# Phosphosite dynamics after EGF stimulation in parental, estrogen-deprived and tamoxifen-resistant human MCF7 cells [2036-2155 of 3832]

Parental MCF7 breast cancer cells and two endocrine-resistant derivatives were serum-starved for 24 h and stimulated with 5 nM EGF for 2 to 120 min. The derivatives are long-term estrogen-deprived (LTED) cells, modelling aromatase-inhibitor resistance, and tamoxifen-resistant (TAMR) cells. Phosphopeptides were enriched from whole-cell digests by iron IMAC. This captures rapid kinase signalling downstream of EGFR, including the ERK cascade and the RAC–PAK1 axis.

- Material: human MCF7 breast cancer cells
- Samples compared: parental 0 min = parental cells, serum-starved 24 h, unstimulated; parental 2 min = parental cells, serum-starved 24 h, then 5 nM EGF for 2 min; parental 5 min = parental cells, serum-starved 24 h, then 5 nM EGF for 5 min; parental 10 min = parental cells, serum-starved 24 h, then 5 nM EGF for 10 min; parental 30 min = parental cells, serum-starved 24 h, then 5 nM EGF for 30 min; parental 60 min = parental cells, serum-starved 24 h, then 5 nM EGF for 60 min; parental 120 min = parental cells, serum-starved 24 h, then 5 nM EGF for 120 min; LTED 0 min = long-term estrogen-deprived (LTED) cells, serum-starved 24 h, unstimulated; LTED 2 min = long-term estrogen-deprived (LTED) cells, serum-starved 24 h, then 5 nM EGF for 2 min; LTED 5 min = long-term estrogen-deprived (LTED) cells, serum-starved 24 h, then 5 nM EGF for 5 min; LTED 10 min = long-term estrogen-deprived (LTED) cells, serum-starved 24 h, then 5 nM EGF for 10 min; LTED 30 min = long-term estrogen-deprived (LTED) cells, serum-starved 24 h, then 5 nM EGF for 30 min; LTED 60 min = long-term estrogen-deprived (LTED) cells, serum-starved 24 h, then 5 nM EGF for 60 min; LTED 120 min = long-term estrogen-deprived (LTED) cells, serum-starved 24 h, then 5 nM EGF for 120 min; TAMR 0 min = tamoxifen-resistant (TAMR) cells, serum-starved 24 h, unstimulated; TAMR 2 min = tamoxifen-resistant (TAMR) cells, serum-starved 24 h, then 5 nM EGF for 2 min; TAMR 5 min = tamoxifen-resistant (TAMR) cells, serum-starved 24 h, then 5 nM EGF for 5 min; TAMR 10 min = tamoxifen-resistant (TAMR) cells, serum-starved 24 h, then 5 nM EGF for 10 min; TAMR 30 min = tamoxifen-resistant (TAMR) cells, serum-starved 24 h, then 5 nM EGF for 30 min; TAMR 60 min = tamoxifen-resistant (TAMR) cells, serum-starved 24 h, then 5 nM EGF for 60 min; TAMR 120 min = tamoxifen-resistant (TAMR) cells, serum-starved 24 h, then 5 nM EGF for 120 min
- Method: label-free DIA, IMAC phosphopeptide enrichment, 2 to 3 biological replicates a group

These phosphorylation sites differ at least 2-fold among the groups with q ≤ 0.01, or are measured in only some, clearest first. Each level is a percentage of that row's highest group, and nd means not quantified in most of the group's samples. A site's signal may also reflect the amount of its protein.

Symbol	Site	Protein id	Protein name	parental 0 min	parental 2 min	parental 5 min	parental 10 min	parental 30 min	parental 60 min	parental 120 min	LTED 0 min	LTED 2 min	LTED 5 min	LTED 10 min	LTED 30 min	LTED 60 min	LTED 120 min	TAMR 0 min	TAMR 2 min	TAMR 5 min	TAMR 10 min	TAMR 30 min	TAMR 60 min	TAMR 120 min
CKAP4	S26	Q07065	Cytoskeleton-associated protein 4	nd	nd	nd	30	14	nd	23	34	35	32	31	37	42	43	78	66	64	74	61	92	100
TPRN	S241	Q4KMQ1	Taperin	nd	nd	6	7	4	nd	nd	20	32	11	44	nd	50	30	38	19	83	43	49	78	100
UBL7	S230	Q96S82	Ubiquitin-like protein 7	63	64	62	61	69	66	71	98	100	94	80	97	94	99	34	38	34	31	32	33	38
THRAP3	S379	Q9Y2W1	Thyroid hormone receptor-associated protein 3	46	51	47	45	52	46	46	46	49	48	49	51	46	56	97	88	90	87	97	100	88
LRRC1	S23	Q9BTT6	Leucine-rich repeat-containing protein 1	22	22	24	19	23	20	nd	68	74	82	72	77	72	100	54	55	55	47	45	50	47
GMIP	S923	Q9P107	GEM-interacting protein	79	68	75	100	92	83	63	29	27	12	31	22	24	16	nd	nd	nd	nd	nd	nd	nd
CASKIN1	T1065 and/or S1067	Q8WXD9	Caskin-1	7	nd	nd	22	21	18	16	39	47	53	62	79	85	59	26	58	43	58	96	100	65
RFX7	S322	Q2KHR2	DNA-binding protein RFX7	51	59	53	50	45	46	60	73	98	97	100	88	76	88	12	10	20	13	16	12	14
HOOK1	S450	Q9UJC3	Protein Hook homolog 1	96	91	85	91	96	95	100	66	57	47	50	48	59	72	67	29	31	48	52	54	58
EIF3K	S217	Q9UBQ5	Eukaryotic translation initiation factor 3 subunit K	79	100	74	69	91	77	56	62	55	nd	nd	43	63	68	28	24	nd	28	13	26	29
BCAR1	Y234	P56945	Breast cancer anti-estrogen resistance protein 1	70	84	65	50	56	67	51	nd	37	22	nd	nd	17	nd	68	100	99	47	77	66	63
RPS6KA3	S715	P51812	Ribosomal protein S6 kinase alpha-3	59	58	67	88	100	88	87	21	20	19	20	24	26	26	21	17	21	30	33	31	30
KIDINS220	S1633	Q9ULH0	Kinase D-interacting substrate of 220 kDa	nd	nd	nd	nd	nd	nd	nd	16	13	15	41	26	38	17	28	64	100	53	49	39	21
CIC	S1340	Q96RK0	Protein capicua homolog	23	18	84	81	42	18	17	44	29	70	58	46	43	34	29	51	78	100	59	35	36
ARHGAP32	S587	A7KAX9	Rho GTPase-activating protein 32	nd	nd	nd	nd	nd	nd	nd	50	100	96	66	69	82	59	20	30	37	20	26	nd	nd
REXO1	S499	Q8N1G1	RNA exonuclease 1 homolog	nd	nd	nd	nd	nd	nd	nd	nd	nd	nd	16	28	nd	14	41	49	66	53	79	100	65
CHCHD6	S13	Q9BRQ6	MICOS complex subunit MIC25	17	26	23	15	16	13	9	39	22	43	16	40	13	13	100	96	42	65	64	44	72
MAFG	S124	O15525	Transcription factor MafG	nd	27	nd	23	nd	nd	19	51	40	nd	37	nd	36	45	59	92	85	100	71	84	56
NCOR1	S1322	O75376	Nuclear receptor corepressor 1	100	84	79	87	78	87	89	43	47	45	49	43	42	55	45	41	35	36	37	34	41
CDC42BPB	S1530	Q9Y5S2	Serine/threonine-protein kinase MRCK beta	nd	nd	nd	nd	nd	nd	nd	88	83	88	82	75	90	100	45	33	39	54	49	30	56
ABCA2	S1327 and/or S1331	Q9BZC7	ATP-binding cassette sub-family A member 2	46	76	57	76	68	66	77	27	27	24	22	19	22	27	100	80	74	82	68	87	84
ATAD2B	S81	Q9ULI0	ATPase family AAA domain-containing protein 2B	41	53	69	54	69	100	85	29	31	28	35	39	43	57	54	56	67	61	80	93	82
ATXN1L	T330	P0C7T5	Ataxin-1-like	100	99	91	80	71	80	81	60	52	56	48	38	33	45	25	36	26	24	18	10	15
ERCC6L	S820	Q2NKX8	DNA excision repair protein ERCC-6-like	100	100	89	69	98	86	94	42	40	35	33	36	42	41	40	35	26	28	31	31	25
MED13L	S923	Q71F56	Mediator of RNA polymerase II transcription subunit 13-like	100	77	90	78	76	83	93	82	74	78	73	73	83	81	23	26	32	26	27	28	34
CDC42SE1	S74	Q9NRR8	CDC42 small effector protein 1	nd	nd	nd	nd	12	nd	nd	45	62	100	77	71	65	47	18	48	57	31	nd	24	nd
CD47	S316	Q08722	Leukocyte surface antigen CD47	83	86	73	76	79	93	100	47	42	34	34	43	38	53	44	47	14	26	30	36	38
TRAPPC12	S184	Q8WVT3	Trafficking protein particle complex subunit 12	nd	nd	nd	nd	10	nd	nd	17	nd	nd	nd	nd	22	27	94	80	59	62	100	69	80
ABL2	S655	P42684	Tyrosine-protein kinase ABL2	22	19	21	26	24	26	27	16	25	21	14	28	17	17	73	100	82	57	49	50	51
FAM117A	S178	Q9C073	Protein FAM117A	99	99	90	87	95	100	100	83	81	80	89	73	75	88	43	26	24	28	27	33	38
ATF7	T326	P17544	Cyclic AMP-dependent transcription factor ATF-7	nd	nd	15	15	nd	nd	nd	nd	nd	83	92	17	nd	nd	nd	27	100	84	23	nd	nd
ARHGAP32	S709	A7KAX9	Rho GTPase-activating protein 32	66	61	53	54	66	69	61	78	64	72	76	68	79	100	34	24	18	22	27	27	28
ARFGEF3	S1061	Q5TH69	Brefeldin A-inhibited guanine nucleotide-exchange protein 3	nd	nd	nd	nd	nd	nd	nd	100	91	88	86	100	96	93	12	8	nd	14	15	nd	18
ACTN1	S348	P12814	Alpha-actinin-1	41	43	31	39	40	33	32	43	31	32	31	31	32	31	100	75	67	84	86	94	84
DKC1	S494	O60832	H/ACA ribonucleoprotein complex subunit DKC1	35	31	30	28	29	33	20	31	31	32	27	26	26	27	100	77	81	51	64	68	65
WIZ	S1146	O95785	Protein Wiz	nd	nd	nd	nd	nd	nd	nd	nd	nd	41	53	nd	nd	nd	nd	58	100	100	51	11	nd
NHERF1	S280	O14745	Na(+)/H(+) exchange regulatory cofactor NHE-RF1	81	87	98	100	82	76	75	46	34	54	44	31	30	29	17	32	34	44	39	25	29
SPIRE2	S440	Q8WWL2	Protein spire homolog 2	7	10	7	14	nd	6	17	nd	nd	7	9	8	9	nd	31	40	21	23	100	33	38
TOM1L1	S323	O75674	TOM1-like protein 1	100	94	80	75	64	94	85	27	39	31	34	33	30	39	34	9	11	30	34	40	44
YWHAB	S47	P31946	14-3-3 protein beta/alpha	69	62	59	62	65	61	60	26	26	27	nd	32	31	nd	88	73	76	92	91	93	100
BRCA1	S123	P38398	Breast cancer type 1 susceptibility protein	nd	nd	nd	nd	nd	nd	nd	nd	nd	nd	10	90	nd	nd	nd	76	66	93	93	100	nd
NES	S680	P48681	Nestin	nd	nd	12	15	18	15	26	35	27	35	64	93	95	100	nd	nd	nd	nd	nd	nd	nd
RANBP1	S60	P43487	Ran-specific GTPase-activating protein	48	43	41	42	45	43	43	37	33	29	33	31	38	38	67	100	92	58	47	57	52
MEX3A	S308	A1L020	RNA-binding protein MEX3A	94	94	97	98	94	100	82	21	nd	19	26	25	29	22	nd	27	28	20	28	24	29
ZMYND8	S465	Q9ULU4	MYND-type zinc finger-containing chromatin reader ZMYND8	9	54	38	23	9	nd	nd	41	100	78	94	23	20	55	43	21	34	67	14	nd	22
PKP4	S314	Q99569	Plakophilin-4	85	100	98	93	62	87	77	75	78	74	96	83	96	95	27	29	52	22	25	20	22
SLC16A1	T466	P53985	Monocarboxylate transporter 1	100	65	24	37	36	49	46	8	8	6	nd	6	nd	11	81	13	20	15	13	31	12
RPL17	S142	P18621	Large ribosomal subunit protein uL22	92	90	62	48	56	82	76	19	21	13	13	19	20	13	79	93	95	100	88	47	77
NIBAN2	S692	Q96TA1	Protein Niban 2	11	16	32	38	38	16	12	19	23	55	61	78	60	24	23	27	99	89	100	68	37
STX12	S142	Q86Y82	Syntaxin-12	79	84	77	76	85	100	96	62	63	71	65	83	97	89	nd	29	36	27	30	33	nd
SUV39H2	S388	Q9H5I1	Histone-lysine N-methyltransferase SUV39H2	82	81	70	71	77	86	82	42	41	40	44	38	45	54	100	83	86	73	86	85	94
SNAP29	S77	O95721	Synaptosomal-associated protein 29	82	100	44	61	71	85	74	50	49	32	23	43	45	61	22	nd	nd	14	22	18	34
RPS6KA5	S212	O75582	Ribosomal protein S6 kinase alpha-5	nd	nd	12	10	nd	nd	nd	nd	7	57	35	11	nd	nd	nd	100	46	66	16	nd	nd
ATP2B1	S1155	P20020	Plasma membrane calcium-transporting ATPase 1	26	20	19	23	26	30	29	47	48	49	56	47	43	53	100	97	77	80	88	64	98
NHSL1	S198	Q5SYE7	NHS-like protein 1	66	71	63	100	70	67	72	54	66	70	73	71	77	79	26	18	nd	25	34	36	30
PPP1R13L	S395	Q8WUF5	RelA-associated inhibitor	39	69	64	52	43	71	39	38	98	99	100	57	57	51	17	19	38	20	26	nd	16
ULK1	S544	O75385	Serine/threonine-protein kinase ULK1	60	67	69	70	100	80	87	38	48	44	53	64	53	62	30	22	19	31	32	39	42
USP32	S1372	Q8NFA0	Ubiquitin carboxyl-terminal hydrolase 32	100	76	70	54	50	68	73	26	23	24	13	18	20	24	27	22	14	13	8	12	19
NCOA2	S493	Q15596	Nuclear receptor coactivator 2	76	81	65	70	72	71	76	95	91	92	86	83	80	100	37	33	38	35	30	37	45
LARP1	S1040	Q6PKG0	La-related protein 1	19	18	19	11	13	19	26	18	26	41	23	20	25	18	56	83	100	56	53	29	35
CLASP1	S594	Q7Z460	CLIP-associating protein 1	48	37	26	43	54	46	nd	95	nd	nd	78	93	86	100	42	15	nd	nd	53	78	58
ACIN1	S365	Q9UKV3	Apoptotic chromatin condensation inducer in the nucleus	54	45	31	31	32	44	43	44	34	34	35	37	25	40	100	78	78	79	80	88	98
PWWP2B	S250	Q6NUJ5	PWWP domain-containing protein 2B	14	nd	26	45	14	10	13	25	28	80	37	45	33	21	16	39	58	100	36	27	27
SGPP1	S112	Q9BX95	Sphingosine-1-phosphate phosphatase 1	59	57	53	54	56	58	53	41	40	37	36	38	38	41	89	91	81	82	91	94	100
BRD1	S890	O95696	Bromodomain-containing protein 1	nd	nd	26	24	13	5	nd	nd	nd	14	100	nd	28	10	nd	17	nd	nd	nd	23	nd
NFKB2	S161	Q00653	Nuclear factor NF-kappa-B p100 subunit	nd	nd	nd	nd	nd	nd	nd	nd	nd	nd	10	18	7	nd	nd	35	37	100	71	30	nd
PIEZO1	S1621	Q92508	Piezo-type mechanosensitive ion channel component 1	36	38	29	32	69	30	36	9	nd	nd	nd	5	nd	nd	43	61	36	100	53	nd	60
DAP	S49	P51397	Death-associated protein 1	21	29	30	31	29	18	13	65	56	58	54	55	56	53	74	100	48	62	62	67	57
NAB2	S289	Q15742	NGFI-A-binding protein 2	58	100	77	91	62	61	89	36	31	25	16	29	27	29	28	18	nd	26	nd	23	18
TXNL1	S9	O43396	Thioredoxin-like protein 1	nd	nd	nd	nd	nd	nd	nd	nd	18	nd	nd	nd	nd	nd	100	75	55	85	79	81	86
MBD3	S56	O95983	Methyl-CpG-binding domain protein 3	48	20	12	26	32	28	22	22	21	nd	12	nd	20	20	18	100	71	nd	nd	nd	5
CHEK1	S333	O14757	Serine/threonine-protein kinase Chk1	54	53	50	48	40	58	59	71	88	54	100	95	96	80	20	nd	nd	nd	21	21	nd
RPS27	S11	P42677	Small ribosomal subunit protein eS27	89	89	80	84	88	83	86	44	43	39	43	40	39	46	100	71	74	87	73	88	77
CLK1	S341	P49759	Dual specificity protein kinase CLK1	nd	21	20	nd	19	22	18	24	22	23	20	29	31	35	53	100	89	83	70	81	70
MAP3K21	S514	Q5TCX8	Mitogen-activated protein kinase kinase kinase 21	11	21	15	11	14	10	11	11	17	59	25	15	35	12	57	53	72	74	49	100	67
ATG9A	S18	Q7Z3C6	Autophagy-related protein 9A	59	61	57	nd	44	52	57	17	17	nd	nd	15	nd	15	76	73	82	97	95	76	100
NCKAP1	S801 and/or Y807	Q9Y2A7	Nck-associated protein 1	nd	78	58	64	nd	nd	42	39	37	30	34	25	42	nd	80	100	65	86	77	91	80
FASN	S725	P49327	Fatty acid synthase	nd	15	15	12	19	11	16	89	58	38	53	41	51	100	nd	21	nd	12	19	27	22
TBC1D9B	S1241	Q66K14	TBC1 domain family member 9B	nd	26	20	nd	nd	nd	nd	7	nd	nd	nd	nd	nd	11	nd	92	38	43	nd	100	31
POLR1E	S385	Q9GZS1	DNA-directed RNA polymerase I subunit RPA49	98	96	81	88	100	83	93	23	21	22	21	28	26	26	32	21	29	34	24	30	42
ZC3H11A	S761	O75152	Zinc finger CCCH domain-containing protein 11A	8	nd	nd	nd	nd	nd	10	nd	10	nd	nd	nd	nd	11	nd	91	100	74	81	nd	nd
BBX	S844	Q8WY36	HMG box transcription factor BBX	92	100	86	90	92	89	82	62	64	56	62	54	56	58	31	19	33	23	26	27	26
ZNF106	S1328	Q9H2Y7	Zinc finger protein 106	100	100	98	91	88	87	95	40	38	35	36	38	40	39	46	41	41	42	42	42	46
TCF12	Y277	Q99081	Transcription factor 12	7	nd	8	nd	nd	nd	nd	51	100	71	nd	59	46	73	nd	nd	nd	nd	nd	nd	nd
SEC62	S341	Q99442	Translocation protein SEC62	71	100	83	87	56	39	53	17	12	15	nd	10	nd	6	17	35	24	33	19	22	30
HECW2	S1175	Q9P2P5	E3 ubiquitin-protein ligase HECW2	72	69	30	100	46	61	55	10	nd	nd	nd	10	10	nd	nd	nd	nd	nd	nd	nd	nd
ZC3H11A	T762	O75152	Zinc finger CCCH domain-containing protein 11A	68	nd	nd	nd	nd	nd	88	nd	nd	nd	nd	nd	nd	100	nd	5	nd	nd	nd	nd	nd
NOP2	T195	P46087	28S rRNA (cytosine(4447)-C(5))-methyltransferase	31	nd	20	20	20	19	nd	nd	nd	13	nd	15	nd	nd	48	78	78	100	79	59	72
ARFGEF3	S1066	Q5TH69	Brefeldin A-inhibited guanine nucleotide-exchange protein 3	5	12	nd	nd	nd	nd	nd	100	72	84	100	77	67	79	nd	15	16	25	18	nd	42
EPS8L2	S480	Q9H6S3	Epidermal growth factor receptor kinase substrate 8-like protein 2	64	66	100	75	73	66	56	nd	38	50	85	53	43	34	nd	nd	nd	nd	nd	nd	nd
OTUD4	S443	Q01804	OTU domain-containing protein 4	93	97	92	82	100	95	93	67	62	60	62	63	61	66	44	41	41	41	40	41	50
ZFPM1	S909	Q8IX07	Zinc finger protein ZFPM1	58	72	47	50	69	80	67	89	100	99	83	73	80	97	19	24	28	28	20	26	35
BOD1L1	S2986	Q8NFC6	Biorientation of chromosomes in cell division protein 1-like 1	93	87	64	47	66	69	66	81	81	62	33	36	42	49	100	65	56	54	44	65	94
HSPH1	T486	Q92598	Heat shock protein 105 kDa	31	34	39	34	33	35	32	44	29	32	33	33	42	39	84	84	71	81	88	100	92
CEP170	S1112	Q5SW79	Centrosomal protein of 170 kDa	89	100	90	80	97	88	92	75	65	73	55	66	55	76	38	40	31	28	35	45	58
PLEKHG3	S433	A1L390	Pleckstrin homology domain-containing family G member 3	68	nd	34	51	44	nd	50	100	78	67	53	56	61	59	43	41	32	15	nd	25	24
POF1B	T100	Q8WVV4	Protein POF1B	35	nd	nd	nd	100	nd	42	9	nd	nd	15	nd	nd	nd	nd	12	nd	nd	nd	9	nd
DICER1	S1470	Q9UPY3	Endoribonuclease Dicer	nd	nd	nd	44	nd	nd	16	32	36	46	100	69	94	75	23	31	63	77	52	42	27
NDRG1	S330	Q92597	Protein NDRG1	nd	nd	nd	nd	nd	nd	nd	nd	51	80	100	53	43	26	nd	73	nd	33	nd	nd	14
MYBL2	S585	P10244	Myb-related protein B	nd	nd	nd	11	nd	nd	nd	nd	nd	28	nd	nd	nd	nd	nd	65	70	100	34	27	nd
CROCC	S512	Q5TZA2	Rootletin	83	82	79	67	83	83	77	100	81	75	87	82	85	86	39	31	35	33	45	39	36
SRCIN1	S64	Q9C0H9	SRC kinase signaling inhibitor 1	69	60	52	61	55	82	67	98	96	66	88	84	100	87	47	20	17	21	39	35	51
SALL2	S243	Q9Y467	Sal-like protein 2	100	50	98	28	58	75	85	8	nd	nd	4	nd	8	7	8	41	25	nd	nd	nd	nd
TICRR	S1125	Q7Z2Z1	Treslin	33	23	46	47	30	26	30	nd	nd	40	65	nd	nd	nd	nd	84	100	90	34	15	nd
NUP210	T1844	Q8TEM1	Nuclear pore membrane glycoprotein 210	41	31	34	37	33	28	35	93	78	100	63	97	90	82	43	67	66	70	55	47	67
NOP9	S58	Q86U38	Nucleolar protein 9	nd	nd	nd	nd	nd	nd	13	nd	nd	nd	nd	nd	nd	nd	86	89	76	81	92	100	75
EXPH5	S393	Q8NEV8	Exophilin-5	62	68	88	64	100	49	62	87	83	95	92	91	91	69	nd	nd	nd	nd	20	nd	nd
ICE1	S925	Q9Y2F5	Little elongation complex subunit 1	47	43	nd	37	25	50	49	34	36	29	21	32	33	36	93	82	94	76	85	100	91
N4BP3	S145	O15049	NEDD4-binding protein 3	95	98	70	47	100	86	46	23	nd	nd	nd	nd	nd	nd	13	nd	nd	nd	nd	nd	nd
TPX2	S486	Q9ULW0	Targeting protein for Xklp2	22	30	39	19	18	29	32	86	84	100	86	79	59	84	14	26	37	25	25	20	19
TCOF1	S1257	Q13428	Treacle protein	82	73	69	79	80	79	69	35	37	35	35	33	32	35	96	96	75	93	93	100	89
PGRMC1	S181	O00264	Membrane-associated progesterone receptor component 1	36	35	34	37	38	37	41	70	66	63	64	63	62	72	100	91	86	94	87	89	84
ARHGAP39	S587	Q9C0H5	Rho GTPase-activating protein 39	31	19	26	26	23	26	30	29	nd	23	23	28	25	26	100	69	61	79	89	79	87
DIP2A	S94	Q14689	Disco-interacting protein 2 homolog A	nd	nd	29	31	34	nd	33	100	73	89	73	82	88	87	23	29	30	22	25	25	28
GPBP1L1	S49	Q9HC44	Vasculin-like protein 1	75	92	100	78	96	96	95	34	29	39	42	17	35	44	26	nd	34	15	21	30	11
TMX2	S243	Q9Y320	Thioredoxin-related transmembrane protein 2	nd	23	19	nd	nd	nd	nd	86	73	57	45	56	68	64	49	67	73	74	76	73	100
KIF14	S1292	Q15058	Kinesin-like protein KIF14	46	45	27	27	33	38	33	100	87	99	78	87	79	62	nd	24	nd	5	nd	nd	nd
ARHGAP35	S1179	Q9NRY4	Rho GTPase-activating protein 35	47	45	43	40	47	50	47	98	98	85	77	86	87	100	65	51	45	52	52	57	58
UBE4B	S105	O95155	Ubiquitin conjugation factor E4 B	53	56	53	52	47	47	51	100	90	83	90	90	83	67	36	39	47	50	30	29	22
ATRX	S84	P46100	Transcriptional regulator ATRX	23	19	26	54	30	28	26	16	nd	40	100	50	34	nd	nd	63	74	64	59	32	nd